Secreted proteins from cultured wild-type and c-Rel knockout mouse hepatocytes with and without TGFB1

Conditioned medium was collected from cultured hepatocytes of wild-type mice and of mice lacking c-Rel, an NF-κB family transcription factor implicated in liver fibrosis. Cells of each genotype were either left untreated or stimulated with TGFB1, the main pro-fibrotic cytokine, which drives hepatocytes toward a dedifferentiated, mesenchymal-like state. Proteins in the medium were identified and compared across the four conditions.

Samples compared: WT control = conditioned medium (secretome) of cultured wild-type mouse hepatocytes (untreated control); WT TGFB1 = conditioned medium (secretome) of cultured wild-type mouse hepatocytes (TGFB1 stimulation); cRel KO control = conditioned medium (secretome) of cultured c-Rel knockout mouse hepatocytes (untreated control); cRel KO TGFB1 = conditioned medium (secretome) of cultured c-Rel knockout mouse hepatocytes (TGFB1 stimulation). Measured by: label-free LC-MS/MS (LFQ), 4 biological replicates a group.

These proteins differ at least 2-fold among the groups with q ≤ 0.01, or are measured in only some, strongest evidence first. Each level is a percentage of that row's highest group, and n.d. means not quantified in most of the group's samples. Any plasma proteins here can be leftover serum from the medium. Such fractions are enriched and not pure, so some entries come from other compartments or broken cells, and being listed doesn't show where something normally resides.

• Serpine1 (Plasminogen activator inhibitor 1) [P22777] [WT control = 6, WT TGFB1 = 100, cRel KO control = 9, cRel KO TGFB1 = 91]
• Cp (Ceruloplasmin) [Q61147] [WT control = 76, WT TGFB1 = 13, cRel KO control = 100, cRel KO TGFB1 = 27]
• Bmp1 (Bone morphogenetic protein 1) [P98063] [WT control = 19, WT TGFB1 = 100, cRel KO control = 9, cRel KO TGFB1 = 64]
• Cotl1 (Coactosin-like protein) [Q9CQI6] [WT control = 37, WT TGFB1 = 100, cRel KO control = 21, cRel KO TGFB1 = 82]
• Mbl2 (Mannose-binding protein C) [P41317] [WT control = 84, WT TGFB1 = 18, cRel KO control = 100, cRel KO TGFB1 = 30]
• Adss1 (Adenylosuccinate synthetase isozyme 1) [P28650] [WT control = 16, WT TGFB1 = 100, cRel KO control = 20, cRel KO TGFB1 = 63]
• Tnc (Tenascin) [Q80YX1] [WT control = 12, WT TGFB1 = 100, cRel KO control = 28, cRel KO TGFB1 = 91]
• Ezr (Ezrin) [P26040] [WT control = 100, WT TGFB1 = 23, cRel KO control = 96, cRel KO TGFB1 = 28]
• Cfb (Complement factor B) [P04186] [WT control = 80, WT TGFB1 = 14, cRel KO control = 100, cRel KO TGFB1 = 23]
• Aldh1a1 (Aldehyde dehydrogenase 1A1) [P24549] [WT control = 100, WT TGFB1 = 32, cRel KO control = 83, cRel KO TGFB1 = 49]
• C3 (Complement C3) [P01027] [WT control = 63, WT TGFB1 = n.d., cRel KO control = 100, cRel KO TGFB1 = 18]
• Thbs1 (Thrombospondin-1) [P35441] [WT control = 24, WT TGFB1 = 100, cRel KO control = 34, cRel KO TGFB1 = 98]
• Cfi (Complement factor I) [Q61129] [WT control = 100, WT TGFB1 = 23, cRel KO control = 95, cRel KO TGFB1 = 38]
• Gsto1 (Glutathione S-transferase omega-1) [O09131] [WT control = 45, WT TGFB1 = 100, cRel KO control = 38, cRel KO TGFB1 = 70]
• App (Amyloid-beta precursor protein) [P12023] [WT control = 26, WT TGFB1 = 100, cRel KO control = 34, cRel KO TGFB1 = 67]
• Apoe (Apolipoprotein E) [P08226] [WT control = 89, WT TGFB1 = 31, cRel KO control = 100, cRel KO TGFB1 = 45]
• Rbp1 (Retinol-binding protein 1) [Q00915] [WT control = 37, WT TGFB1 = 100, cRel KO control = 31, cRel KO TGFB1 = 79]
• Gsta1/Gsta2 (Glutathione S-transferase A1) [P13745] [WT control = 100, WT TGFB1 = 37, cRel KO control = 88, cRel KO TGFB1 = 47]
• Lgals3 (Galectin-3) [P16110] [WT control = 88, WT TGFB1 = 36, cRel KO control = 100, cRel KO TGFB1 = 51]
• Sfn (14-3-3 protein sigma) [O70456] [WT control = 24, WT TGFB1 = 90, cRel KO control = 25, cRel KO TGFB1 = 100]
• Acox1 (Peroxisomal acyl-coenzyme A oxidase 1) [Q9R0H0] [WT control = 31, WT TGFB1 = 40, cRel KO control = 91, cRel KO TGFB1 = 100]
• Gsta4 (Glutathione S-transferase A4) [P24472] [WT control = 87, WT TGFB1 = 38, cRel KO control = 100, cRel KO TGFB1 = 51]
• Serping1 (Plasma protease C1 inhibitor) [P97290] [WT control = 71, WT TGFB1 = 36, cRel KO control = 100, cRel KO TGFB1 = 46]
• Ugdh (UDP-glucose 6-dehydrogenase) [O70475] [WT control = 100, WT TGFB1 = 44, cRel KO control = 89, cRel KO TGFB1 = 55]
• Pgm2 (Phosphopentomutase) [Q7TSV4] [WT control = 38, WT TGFB1 = 100, cRel KO control = 37, cRel KO TGFB1 = 83]
• Fhl2 (Four and a half LIM domains protein 2) [O70433] [WT control = 31, WT TGFB1 = 100, cRel KO control = 27, cRel KO TGFB1 = 44]
• Ctsl (Procathepsin L) [P06797] [WT control = 39, WT TGFB1 = 100, cRel KO control = 53, cRel KO TGFB1 = 93]
• Ftl1 (Ferritin light chain 1) [P29391] [WT control = 42, WT TGFB1 = 100, cRel KO control = 51, cRel KO TGFB1 = 97]
• Ces2e (Pyrethroid hydrolase Ces2e) [Q8BK48] [WT control = 69, WT TGFB1 = 45, cRel KO control = 100, cRel KO TGFB1 = 72]
• Col1a1 (Collagen alpha-1(I) chain) [P11087] [WT control = 32, WT TGFB1 = 94, cRel KO control = 53, cRel KO TGFB1 = 100]
• Ces1d (Carboxylesterase 1D) [Q8VCT4] [WT control = 48, WT TGFB1 = 54, cRel KO control = 83, cRel KO TGFB1 = 100]
• Gclc (Glutamate--cysteine ligase catalytic subunit) [P97494] [WT control = 98, WT TGFB1 = 45, cRel KO control = 100, cRel KO TGFB1 = 65]
• Ces1 (Liver carboxylesterase 1) [Q8VCC2] [WT control = 48, WT TGFB1 = 56, cRel KO control = 100, cRel KO TGFB1 = 95]
• Mup20 (Major urinary protein 20) [Q5FW60] [WT control = 72, WT TGFB1 = 30, cRel KO control = 100, cRel KO TGFB1 = 47]
• Lmcd1 (LIM and cysteine-rich domains protein 1) [Q8VEE1] [WT control = 42, WT TGFB1 = 100, cRel KO control = n.d., cRel KO TGFB1 = 81]
• Pcna (Proliferating cell nuclear antigen) [P17918] [WT control = 100, WT TGFB1 = 44, cRel KO control = 93, cRel KO TGFB1 = 59]
• Ccn2 (CCN family member 2) [P29268] [WT control = 38, WT TGFB1 = 100, cRel KO control = 48, cRel KO TGFB1 = 68]
• Igfbp3 (Insulin-like growth factor-binding protein 3) [P47878] [WT control = 98, WT TGFB1 = 48, cRel KO control = 100, cRel KO TGFB1 = 50]
• Capg (Macrophage-capping protein) [P24452] [WT control = 39, WT TGFB1 = 100, cRel KO control = n.d., cRel KO TGFB1 = 87]
• Prg4 (Proteoglycan 4) [Q9JM99] [WT control = n.d., WT TGFB1 = 89, cRel KO control = 38, cRel KO TGFB1 = 100]
• Calr (Calreticulin) [P14211] [WT control = 46, WT TGFB1 = 61, cRel KO control = 71, cRel KO TGFB1 = 100]
• Tpm1 (Tropomyosin alpha-1 chain) [P58771] [WT control = 63, WT TGFB1 = 100, cRel KO control = 50, cRel KO TGFB1 = 72]
• Tinagl1 (Tubulointerstitial nephritis antigen-like) [Q99JR5] [WT control = 99, WT TGFB1 = 50, cRel KO control = 100, cRel KO TGFB1 = 66]
• Cd2ap (CD2-associated protein) [Q9JLQ0] [WT control = 100, WT TGFB1 = 48, cRel KO control = 72, cRel KO TGFB1 = 65]
• Nherf1 (Na(+)/H(+) exchange regulatory cofactor NHE-RF1) [P70441] [WT control = 100, WT TGFB1 = 49, cRel KO control = 83, cRel KO TGFB1 = 61]
• Lgals3bp (Galectin-3-binding protein) [Q07797] [WT control = 67, WT TGFB1 = 50, cRel KO control = 100, cRel KO TGFB1 = 62]

Classic TGF-β targets, including plasminogen activator inhibitor 1 (Serpine1), tenascin, thrombospondin-1, BMP1 and collagen alpha-1(I), peak in the stimulated groups of both genotypes. Hepatocyte plasma proteins such as ceruloplasmin, mannose-binding protein C, complement factor B and C3 are lower after TGFB1, which fits loss of hepatocyte differentiation; C3 was not detected in stimulated wild-type medium. The medium also holds many cytoplasmic enzymes such as glutathione S-transferases and aldehyde dehydrogenase 1A1, probably released from damaged or dying cells, so not every protein listed is actively secreted.